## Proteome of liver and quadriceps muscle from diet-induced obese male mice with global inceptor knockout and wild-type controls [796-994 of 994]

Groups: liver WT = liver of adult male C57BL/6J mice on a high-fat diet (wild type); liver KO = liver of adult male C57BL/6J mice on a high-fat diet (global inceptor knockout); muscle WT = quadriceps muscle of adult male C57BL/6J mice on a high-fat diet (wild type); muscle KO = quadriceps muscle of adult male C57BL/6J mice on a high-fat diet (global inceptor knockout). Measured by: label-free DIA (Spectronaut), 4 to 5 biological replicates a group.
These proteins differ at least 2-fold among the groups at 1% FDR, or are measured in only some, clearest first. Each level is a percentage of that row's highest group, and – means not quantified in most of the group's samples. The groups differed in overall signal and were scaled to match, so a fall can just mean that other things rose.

* Arrb2, Beta-arrestin-2 — liver WT = 100, liver KO = 38, muscle WT = –, muscle KO = –
* Slc22a1, Solute carrier family 22 member 1 — liver WT = 100, liver KO = 32, muscle WT = –, muscle KO = –
* Agmat, Guanidino acid hydrolase, mitochondrial — liver WT = 100, liver KO = 43, muscle WT = –, muscle KO = –
* Myh13, Myosin, heavy polypeptide 13, skeletal muscle — liver WT = –, liver KO = –, muscle WT = 100, muscle KO = 81
* Trim55, Tripartite motif-containing 55 — liver WT = –, liver KO = –, muscle WT = 39, muscle KO = 100
* Myoz1, Myozenin-1 — liver WT = –, liver KO = –, muscle WT = 82, muscle KO = 100
* Kynu, Kynureninase — liver WT = 100, liver KO = 57, muscle WT = –, muscle KO = –
* Ugt2b36, UDP-glucuronosyltransferase — liver WT = 100, liver KO = 53, muscle WT = –, muscle KO = –
* Sh3bgrl2, SH3 domain-binding glutamic acid-rich-like protein 2 — liver WT = 40, liver KO = 100, muscle WT = –, muscle KO = –
* Plaat3, Phospholipase A and acyltransferase 3 — liver WT = –, liver KO = –, muscle WT = 100, muscle KO = 39
* Klhl41, Kelch-like protein 41 — liver WT = –, liver KO = –, muscle WT = 70, muscle KO = 100
* Rngtt, mRNA-capping enzyme — liver WT = –, liver KO = –, muscle WT = 100, muscle KO = 49
* Prr33, Isoform of Q8C494, Proline-rich protein 33 — liver WT = –, liver KO = –, muscle WT = 45, muscle KO = 100
* Agmo, Alkylglycerol monooxygenase — liver WT = 100, liver KO = 45, muscle WT = –, muscle KO = –
* Parvb, Beta-parvin — liver WT = –, liver KO = –, muscle WT = 100, muscle KO = 46
* Pex11g, Peroxisomal membrane protein 11C — liver WT = 33, liver KO = 100, muscle WT = –, muscle KO = –
* Tmem135, Transmembrane protein 135 — liver WT = 42, liver KO = 100, muscle WT = –, muscle KO = –
* Lama2, Laminin subunit alpha-2 — liver WT = –, liver KO = –, muscle WT = 76, muscle KO = 100
* Cyp3a13, Cytochrome P450 3A13 — liver WT = 43, liver KO = 100, muscle WT = –, muscle KO = –
* Mcpt4, Mast cell protease 4 — liver WT = –, liver KO = –, muscle WT = 100, muscle KO = 42
* Rpl22l1, Ribosomal protein eL22-like 1 — liver WT = 61, liver KO = 100, muscle WT = –, muscle KO = –
* Plb1, Phospholipase B1, membrane-associated — liver WT = 46, liver KO = 100, muscle WT = –, muscle KO = –
* Clec4f, Isoform of P70194, C-type lectin domain family 4 member F — liver WT = 100, liver KO = 45, muscle WT = –, muscle KO = –
* Cavin4, Caveolae-associated protein 4 — liver WT = –, liver KO = –, muscle WT = 54, muscle KO = 100
* Nat8f5, Probable N-acetyltransferase family 8 member 5 — liver WT = 100, liver KO = 51, muscle WT = –, muscle KO = –
* Sgk2, Serine/threonine-protein kinase Sgk2 — liver WT = 100, liver KO = 46, muscle WT = –, muscle KO = –
* Myh3, Myosin-3 — liver WT = –, liver KO = –, muscle WT = 100, muscle KO = 53
* Mypn, Myopalladin — liver WT = –, liver KO = –, muscle WT = 48, muscle KO = 100
* Keg1, Glycine N-acyltransferase-like protein Keg1 — liver WT = 100, liver KO = 56, muscle WT = –, muscle KO = –
* Sgcb, Beta-sarcoglycan — liver WT = –, liver KO = –, muscle WT = 82, muscle KO = 100
* Clmn, Calmin — liver WT = 100, liver KO = 60, muscle WT = –, muscle KO = –
* Exosc9, Exosome complex component RRP45 — liver WT = 55, liver KO = 100, muscle WT = –, muscle KO = –
* Cap2, Adenylyl cyclase-associated protein 2 — liver WT = –, liver KO = –, muscle WT = 100, muscle KO = 69
* Reep6, Receptor expression-enhancing protein 6 — liver WT = 100, liver KO = 46, muscle WT = –, muscle KO = –
* Ces1e, Carboxylesterase 1E — liver WT = 100, liver KO = 57, muscle WT = –, muscle KO = –
* MGI:1915066, Uncharacterized protein C4orf54 homolog — liver WT = –, liver KO = –, muscle WT = 44, muscle KO = 100
* Iyd, Iodotyrosine deiodinase 1 — liver WT = 100, liver KO = 58, muscle WT = –, muscle KO = –
* Sbk2, Serine/threonine-protein kinase SBK2 — liver WT = –, liver KO = –, muscle WT = 50, muscle KO = 100
* Cox6a2, Cytochrome c oxidase subunit 6A2, mitochondrial — liver WT = –, liver KO = –, muscle WT = 45, muscle KO = 100
* Gckr, Glucokinase regulatory protein — liver WT = 100, liver KO = 51, muscle WT = –, muscle KO = –
* Hao1, 2-Hydroxyacid oxidase 1 — liver WT = 49, liver KO = 100, muscle WT = –, muscle KO = –
* Pafah2, Platelet-activating factor acetylhydrolase 2, cytoplasmic — liver WT = 100, liver KO = 54, muscle WT = –, muscle KO = –
* Me3, NADP-dependent malic enzyme, mitochondrial — liver WT = –, liver KO = –, muscle WT = 50, muscle KO = 100
* Ugt1a9, UDP-glucuronosyltransferase 1A9 — liver WT = 50, liver KO = 100, muscle WT = –, muscle KO = –
* Agpat2, 1-acyl-sn-glycerol-3-phosphate acyltransferase beta — liver WT = 100, liver KO = 56, muscle WT = –, muscle KO = –
* Hspb2, Heat shock protein beta-2 — liver WT = –, liver KO = –, muscle WT = 57, muscle KO = 100
* Cyp3a11, Cytochrome P450 3A11 — liver WT = 100, liver KO = 61, muscle WT = –, muscle KO = –
* MGI:2146908, Uncharacterized protein C6orf132 homolog — liver WT = 100, liver KO = 60, muscle WT = –, muscle KO = –
* Nags, N-acetylglutamate synthase, mitochondrial — liver WT = 62, liver KO = 100, muscle WT = –, muscle KO = –
* Nat8, N-acetyltransferase 8 — liver WT = 57, liver KO = 100, muscle WT = –, muscle KO = –
* Cyp2d9, Cytochrome P450 2D9 — liver WT = 54, liver KO = 100, muscle WT = –, muscle KO = –
* Rpl3l, Large ribosomal subunit protein uL3-like — liver WT = –, liver KO = –, muscle WT = 57, muscle KO = 100
* Jph2, Junctophilin-2 — liver WT = –, liver KO = –, muscle WT = 58, muscle KO = 100
* Myoz3, Myozenin-3 — liver WT = –, liver KO = –, muscle WT = 59, muscle KO = 100
* Uqcc6, Ubiquinol-cytochrome c reductase complex assembly factor 6 — liver WT = 100, liver KO = 55, muscle WT = –, muscle KO = –
* Cyp2c54, Cytochrome P450 2C54 — liver WT = 60, liver KO = 100, muscle WT = –, muscle KO = –
* Fabp2, Fatty acid-binding protein, intestinal — liver WT = 100, liver KO = 68, muscle WT = –, muscle KO = –
* Ppig, Peptidyl-prolyl cis-trans isomerase G — liver WT = 100, liver KO = 61, muscle WT = –, muscle KO = –
* Mapk12, Mitogen-activated protein kinase 12 — liver WT = –, liver KO = –, muscle WT = 62, muscle KO = 100
* Cyp4a14, Cytochrome P450 4A14 — liver WT = 100, liver KO = 57, muscle WT = 73, muscle KO = –
* Tcap, Telethonin — liver WT = –, liver KO = –, muscle WT = 100, muscle KO = 52
* Cox7a1, Cytochrome c oxidase subunit 7A1, mitochondrial — liver WT = –, liver KO = –, muscle WT = 57, muscle KO = 100
* Bbox1, Gamma-butyrobetaine dioxygenase — liver WT = 100, liver KO = 58, muscle WT = –, muscle KO = –
* Ehmt1, Histone-lysine N-methyltransferase EHMT1 — liver WT = 100, liver KO = 59, muscle WT = –, muscle KO = –
* Sult1d1, Sulfotransferase 1 family member D1 — liver WT = 81, liver KO = 100, muscle WT = –, muscle KO = –
* Pmvk, Phosphomevalonate kinase — liver WT = 100, liver KO = 54, muscle WT = –, muscle KO = –
* Wdr73, Integrator complex assembly factor WDR73 — liver WT = 100, liver KO = 56, muscle WT = –, muscle KO = –
* Pm20d1, N-fatty-acyl-amino acid synthase/hydrolase PM20D1 — liver WT = 69, liver KO = 100, muscle WT = –, muscle KO = –
* Dpys, Dihydropyrimidinase — liver WT = 100, liver KO = 87, muscle WT = –, muscle KO = –
* Hspb7, Heat shock protein beta-7 — liver WT = –, liver KO = –, muscle WT = 62, muscle KO = 100
* Gm4951, IRG-type G domain-containing protein — liver WT = 65, liver KO = 100, muscle WT = –, muscle KO = –
* Pcbd1, Pterin-4-alpha-carbinolamine dehydratase — liver WT = 100, liver KO = 59, muscle WT = –, muscle KO = –
* Dgcr8, Microprocessor complex subunit DGCR8 — liver WT = 100, liver KO = 67, muscle WT = –, muscle KO = –
* Akr1c12, Aldo_ket_red domain-containing protein — liver WT = 65, liver KO = 100, muscle WT = –, muscle KO = –
* Chdh, Choline dehydrogenase, mitochondrial — liver WT = 100, liver KO = 65, muscle WT = –, muscle KO = –
* Nop16, Nucleolar protein 16 — liver WT = 100, liver KO = 60, muscle WT = –, muscle KO = –
* Agxt, Alanine--glyoxylate aminotransferase — liver WT = 100, liver KO = 90, muscle WT = –, muscle KO = –
* Dpyd, Dihydropyrimidine dehydrogenase [NADP(+)] — liver WT = 64, liver KO = 100, muscle WT = –, muscle KO = –
* Tmt1b, Thiol S-methyltransferase TMT1B — liver WT = 64, liver KO = 100, muscle WT = –, muscle KO = –
* Gstm3, Glutathione S-transferase Mu 3 — liver WT = 62, liver KO = 100, muscle WT = –, muscle KO = –
* Slc2a2, Solute carrier family 2, facilitated glucose transporter member 2 — liver WT = 100, liver KO = 67, muscle WT = –, muscle KO = –
* Ifi47, IRG-type G domain-containing protein — liver WT = 100, liver KO = 68, muscle WT = –, muscle KO = –
* Stard10, START domain-containing protein 10 — liver WT = 100, liver KO = 64, muscle WT = –, muscle KO = –
* Slc25a21, Mitochondrial 2-oxodicarboxylate carrier — liver WT = 65, liver KO = 100, muscle WT = –, muscle KO = –
* Fggy, FGGY carbohydrate kinase domain-containing protein — liver WT = 77, liver KO = 100, muscle WT = –, muscle KO = –
* Fcgr2, Low affinity immunoglobulin gamma Fc region receptor II — liver WT = 100, liver KO = 78, muscle WT = –, muscle KO = –
* Asgr1, Asialoglycoprotein receptor 1 — liver WT = 68, liver KO = 100, muscle WT = –, muscle KO = –
* Sds, L-serine dehydratase/L-threonine deaminase — liver WT = 100, liver KO = 62, muscle WT = –, muscle KO = –
* Cdh2, Cadherin-2 — liver WT = 75, liver KO = 100, muscle WT = –, muscle KO = –
* Acnat1, Acyl-coenzyme A amino acid N-acyltransferase 1 — liver WT = 70, liver KO = 100, muscle WT = –, muscle KO = –
* Gldc, Glycine dehydrogenase (decarboxylating), mitochondrial — liver WT = 64, liver KO = 100, muscle WT = –, muscle KO = –
* Tmod1, Tropomodulin-1 — liver WT = –, liver KO = –, muscle WT = 68, muscle KO = 100
* Iah1, Isoamyl acetate-hydrolyzing esterase 1 homolog — liver WT = 68, liver KO = 100, muscle WT = –, muscle KO = –
* Nrxn3, Neurexin-3 — liver WT = –, liver KO = –, muscle WT = 100, muscle KO = 91
* Pxmp4, Peroxisomal membrane protein 4 — liver WT = 100, liver KO = 69, muscle WT = –, muscle KO = –
* Reep1, Isoform of Q8BGH4, Receptor expression-enhancing protein — liver WT = –, liver KO = –, muscle WT = 73, muscle KO = 100
* Kmo, Kynurenine 3-monooxygenase — liver WT = 70, liver KO = 100, muscle WT = –, muscle KO = –
* Tmed5, Transmembrane emp24 domain-containing protein 5 — liver WT = 100, liver KO = 72, muscle WT = –, muscle KO = –
* Stac3, SH3 and cysteine-rich domain-containing protein 3 — liver WT = –, liver KO = –, muscle WT = 100, muscle KO = 72
* Fam114a1, Protein Noxp20 — liver WT = 71, liver KO = 100, muscle WT = –, muscle KO = –
* Ube2l6, Ubiquitin/ISG15-conjugating enzyme E2 L6 — liver WT = 100, liver KO = 70, muscle WT = –, muscle KO = –
* Acot12, Acetyl-coenzyme A thioesterase — liver WT = 74, liver KO = 100, muscle WT = –, muscle KO = –
* Klhl31, Kelch-like protein 31 — liver WT = –, liver KO = –, muscle WT = 100, muscle KO = 77
* Fbxo40, F-box only protein 40 — liver WT = –, liver KO = –, muscle WT = 100, muscle KO = 71
* Padi2, Protein-arginine deiminase type-2 — liver WT = –, liver KO = –, muscle WT = 100, muscle KO = 73
* Iigp1, Interferon-inducible GTPase 1 — liver WT = 73, liver KO = 100, muscle WT = –, muscle KO = –
* Myoz2, Myozenin-2 — liver WT = –, liver KO = –, muscle WT = 76, muscle KO = 100
* S100a8, Protein S100-A8 — liver WT = 82, liver KO = 100, muscle WT = –, muscle KO = –
* Hif1an, Hypoxia-inducible factor 1-alpha inhibitor — liver WT = –, liver KO = –, muscle WT = 72, muscle KO = 100
* Ucp3, Putative mitochondrial transporter UCP3 — liver WT = –, liver KO = –, muscle WT = 100, muscle KO = 72
* Afmid, Kynurenine formamidase — liver WT = 100, liver KO = 72, muscle WT = –, muscle KO = –
* Mybpc1, Myosin-binding protein C, slow-type — liver WT = –, liver KO = –, muscle WT = 85, muscle KO = 100
* Ces2a, Pyrethroid hydrolase Ces2a — liver WT = 80, liver KO = 100, muscle WT = –, muscle KO = –
* Akr1c20, Aldo_ket_red domain-containing protein — liver WT = 100, liver KO = 82, muscle WT = –, muscle KO = –
* Upb1, Beta-ureidopropionase — liver WT = 100, liver KO = 79, muscle WT = –, muscle KO = –
* Gm21992, Gm21992 readthrough, Predicted gene 21992 — liver WT = 100, liver KO = 81, muscle WT = –, muscle KO = –
* Nat8f1, N-acetyltransferase 8F1 — liver WT = 74, liver KO = 100, muscle WT = –, muscle KO = –
* Rundc1, RUN domain-containing protein 1 — liver WT = –, liver KO = –, muscle WT = 100, muscle KO = 80
* Ca5a, Carbonic anhydrase 5A, mitochondrial — liver WT = 76, liver KO = 100, muscle WT = –, muscle KO = –
* Tjp3, Tight junction protein ZO-3 — liver WT = 100, liver KO = 77, muscle WT = –, muscle KO = –
* Hsd3b7, 3 beta-hydroxysteroid dehydrogenase type 7 — liver WT = 100, liver KO = 91, muscle WT = –, muscle KO = –
* Dnajc22, DnaJ homolog subfamily C member 22 — liver WT = 79, liver KO = 100, muscle WT = –, muscle KO = –
* Cyp4a12a, Cytochrome P450 4A12A — liver WT = 79, liver KO = 100, muscle WT = –, muscle KO = –
* Cth, Cystathionine gamma-lyase — liver WT = 100, liver KO = 90, muscle WT = –, muscle KO = –
* Pcbd2, Isoform of Q9CZL5, 4a-hydroxytetrahydrobiopterin dehydratase — liver WT = 100, liver KO = 82, muscle WT = –, muscle KO = –
* Adh4, All-trans-retinol dehydrogenase [NAD(+)] ADH4 — liver WT = 78, liver KO = 100, muscle WT = –, muscle KO = –
* Rdh7, Retinol dehydrogenase 7 — liver WT = 100, liver KO = 88, muscle WT = –, muscle KO = –
* Rabl3, Rab-like protein 3 — liver WT = 86, liver KO = 100, muscle WT = –, muscle KO = –
* Klc3, Kinesin light chain 3 — liver WT = 100, liver KO = 80, muscle WT = –, muscle KO = –
* Phkg1, Phosphorylase b kinase gamma catalytic chain, skeletal muscle/heart isoform — liver WT = –, liver KO = –, muscle WT = 94, muscle KO = 100
* Cyp2c68, Cytochrome P450, family 2, subfamily c, polypeptide 68 — liver WT = 100, liver KO = 81, muscle WT = –, muscle KO = –
* Mug2, Murinoglobulin-2 — liver WT = 100, liver KO = 82, muscle WT = –, muscle KO = –
* Akr1c19, Aldo_ket_red domain-containing protein — liver WT = 100, liver KO = 85, muscle WT = –, muscle KO = –
* Myot, Myotilin — liver WT = –, liver KO = –, muscle WT = 84, muscle KO = 100
* Abcc6, ATP-binding cassette sub-family C member 6 — liver WT = 100, liver KO = 82, muscle WT = –, muscle KO = –
* Acot4, Peroxisomal succinyl-coenzyme A thioesterase — liver WT = 100, liver KO = 81, muscle WT = –, muscle KO = –
* Clcn1, Chloride channel protein 1 — liver WT = –, liver KO = –, muscle WT = 100, muscle KO = 81
* Yipf5, Protein YIPF5 — liver WT = 82, liver KO = 100, muscle WT = –, muscle KO = –
* Sgcg, Gamma-sarcoglycan — liver WT = –, liver KO = –, muscle WT = 100, muscle KO = 83
* Prodh2, Hydroxyproline dehydrogenase — liver WT = 100, liver KO = 84, muscle WT = –, muscle KO = –
* Rdh16f1, Rdh16f1 readthrough, RDH16 family member 1 — liver WT = 100, liver KO = 86, muscle WT = –, muscle KO = –
* Ces3a, Carboxylesterase 3A — liver WT = 81, liver KO = 100, muscle WT = –, muscle KO = –
* Tppp3, Tubulin polymerization-promoting protein family member 3 — liver WT = –, liver KO = –, muscle WT = 83, muscle KO = 100
* Kcnma1, Isoform of Q08460, BK channel — liver WT = –, liver KO = –, muscle WT = 100, muscle KO = 82
* Rab32, Ras-related protein Rab-32 — liver WT = 100, liver KO = 87, muscle WT = –, muscle KO = –
* Tyw1, S-adenosyl-L-methionine-dependent tRNA 4-demethylwyosine synthase TYW1 — liver WT = 82, liver KO = 100, muscle WT = –, muscle KO = –
* Tnks, Poly [ADP-ribose] polymerase tankyrase-1 — liver WT = –, liver KO = –, muscle WT = 100, muscle KO = 85
* Akr1c14, Aldo_ket_red domain-containing protein — liver WT = 94, liver KO = 100, muscle WT = –, muscle KO = –
* Cideb, Lipid transferase CIDEB — liver WT = 84, liver KO = 100, muscle WT = –, muscle KO = –
* Cyp4a12b, Cytochrome P450 4A12B — liver WT = 85, liver KO = 100, muscle WT = –, muscle KO = –
* Pbld2, Phenazine biosynthesis-like domain-containing protein 2 — liver WT = 86, liver KO = 100, muscle WT = –, muscle KO = –
* Perm1, PGC-1 and ERR-induced regulator in muscle protein 1 — liver WT = –, liver KO = –, muscle WT = 89, muscle KO = 100
* Dhrs7c, Dehydrogenase/reductase SDR family member 7C — liver WT = –, liver KO = –, muscle WT = 100, muscle KO = 86
* Aass, Alpha-aminoadipic semialdehyde synthase, mitochondrial — liver WT = 100, liver KO = 96, muscle WT = –, muscle KO = –
* Slco1a1, Solute carrier organic anion transporter family member 1A1 — liver WT = 95, liver KO = 100, muscle WT = –, muscle KO = –
* Hsd17b2, Estradiol 17-beta-dehydrogenase 2 — liver WT = 100, liver KO = 91, muscle WT = –, muscle KO = –
* Cyp4f14, Leukotriene-B4 omega-hydroxylase 3 — liver WT = 88, liver KO = 100, muscle WT = –, muscle KO = –
* Sec24d, Sec24-related gene family, member D (S. cerevisiae) — liver WT = 100, liver KO = 89, muscle WT = –, muscle KO = –
* Cyp4f15, Isoform of Q99N18, Cyp4f15 protein — liver WT = 100, liver KO = 97, muscle WT = –, muscle KO = –
* Acy3, N-acyl-aromatic-L-amino acid amidohydrolase (carboxylate-forming) — liver WT = 88, liver KO = 100, muscle WT = –, muscle KO = –
* Fbxo10, F-box only protein 10 — liver WT = –, liver KO = –, muscle WT = 100, muscle KO = 89
* Sfxn1, Sideroflexin-1 — liver WT = 89, liver KO = 100, muscle WT = –, muscle KO = –
* Myl4, Myosin light chain 4 — liver WT = –, liver KO = –, muscle WT = 88, muscle KO = 100
* Cacnb1, Isoform of Q8R3Z5, Calcium channel voltage-dependent subunit beta 1 — liver WT = –, liver KO = –, muscle WT = 89, muscle KO = 100
* Hacd1, Very-long-chain (3R)-3-hydroxyacyl-CoA dehydratase 1 — liver WT = –, liver KO = –, muscle WT = 100, muscle KO = 89
* Smtn, Smoothelin — liver WT = –, liver KO = –, muscle WT = 90, muscle KO = 100
* Cyp2f2, Cytochrome P450 2F2 — liver WT = 100, liver KO = 97, muscle WT = –, muscle KO = –
* Cdnf, Cerebral dopamine neurotrophic factor — liver WT = –, liver KO = –, muscle WT = 89, muscle KO = 100
* Ppp1r3a, Protein phosphatase 1 regulatory subunit 3A — liver WT = –, liver KO = –, muscle WT = 98, muscle KO = 100
* Txlnb, Beta-taxilin — liver WT = –, liver KO = –, muscle WT = 91, muscle KO = 100
* Ttc36, Tetratricopeptide repeat protein 36 — liver WT = 100, liver KO = 90, muscle WT = –, muscle KO = –
* Pdzk1, Isoform of Q9JIL4, Na(+)/H(+) exchange regulatory cofactor NHE-RF3 — liver WT = 100, liver KO = 92, muscle WT = –, muscle KO = –
* Slc25a23, Mitochondrial adenyl nucleotide antiporter SLC25A23 — liver WT = 91, liver KO = 100, muscle WT = –, muscle KO = –
* Acp5, Tartrate-resistant acid phosphatase type 5 — liver WT = 91, liver KO = 100, muscle WT = –, muscle KO = –
* Apobec2, C->U-editing enzyme APOBEC-2 — liver WT = –, liver KO = –, muscle WT = 100, muscle KO = 92
* Pigr, Polymeric immunoglobulin receptor — liver WT = 93, liver KO = 100, muscle WT = –, muscle KO = –
* Hpgd, 15-hydroxyprostaglandin dehydrogenase [NAD(+)] — liver WT = 92, liver KO = 100, muscle WT = –, muscle KO = –
* Mup20, Major urinary protein 20 — liver WT = 100, liver KO = 95, muscle WT = –, muscle KO = –
* Casq2, Calsequestrin-2 — liver WT = –, liver KO = –, muscle WT = 100, muscle KO = 93
* Sypl2, Synaptophysin-like protein 2 — liver WT = –, liver KO = –, muscle WT = 100, muscle KO = 94
* Urad, 2-oxo-4-hydroxy-4-carboxy-5-ureidoimidazoline decarboxylase — liver WT = 100, liver KO = 94, muscle WT = –, muscle KO = –
* A1cf, APOBEC1 complementation factor — liver WT = 100, liver KO = 96, muscle WT = –, muscle KO = –
* Nrap, Nebulin-related-anchoring protein — liver WT = –, liver KO = –, muscle WT = 94, muscle KO = 100
* Akr1b10, Aldo-keto reductase family 1, member B10 (aldose reductase) — liver WT = –, liver KO = –, muscle WT = 100, muscle KO = 95
* Prkab2, 5'-AMP-activated protein kinase subunit beta-2 — liver WT = –, liver KO = –, muscle WT = 96, muscle KO = 100
* Gjb1, Gap junction beta-1 protein — liver WT = 100, liver KO = 96, muscle WT = –, muscle KO = –
* Cyp2c70, Cytochrome P450 2C70 — liver WT = 100, liver KO = 97, muscle WT = –, muscle KO = –
* Cyp2c23, Cytochrome P450 2C44 — liver WT = 96, liver KO = 100, muscle WT = –, muscle KO = –
* Scn1b, Sodium channel regulatory subunit beta-1 — liver WT = –, liver KO = –, muscle WT = 100, muscle KO = 96
* Rtn2, Reticulon-2 — liver WT = –, liver KO = –, muscle WT = 100, muscle KO = 96
* Tdo2, Tryptophan 2,3-dioxygenase — liver WT = 97, liver KO = 100, muscle WT = –, muscle KO = –
* Ptpn6, Tyrosine-protein phosphatase non-receptor type 6 — liver WT = 100, liver KO = 97, muscle WT = –, muscle KO = –
* Ido2, Indoleamine 2,3-dioxygenase 2 — liver WT = 100, liver KO = 97, muscle WT = –, muscle KO = –
* Casq1, Calsequestrin-1 — liver WT = –, liver KO = –, muscle WT = 100, muscle KO = 100
* Acsm5, Acyl-coenzyme A synthetase ACSM5, mitochondrial — liver WT = 99, liver KO = 100, muscle WT = –, muscle KO = –
* Lonp2, Lon protease homolog 2, peroxisomal — liver WT = 100, liver KO = 100, muscle WT = –, muscle KO = –
* Trdn, Triadin — liver WT = –, liver KO = –, muscle WT = 100, muscle KO = 100
* Nt5e, 5'-nucleotidase — liver WT = 100, liver KO = –, muscle WT = –, muscle KO = –
* Lmod3, Leiomodin-3 — liver WT = –, liver KO = –, muscle WT = –, muscle KO = 100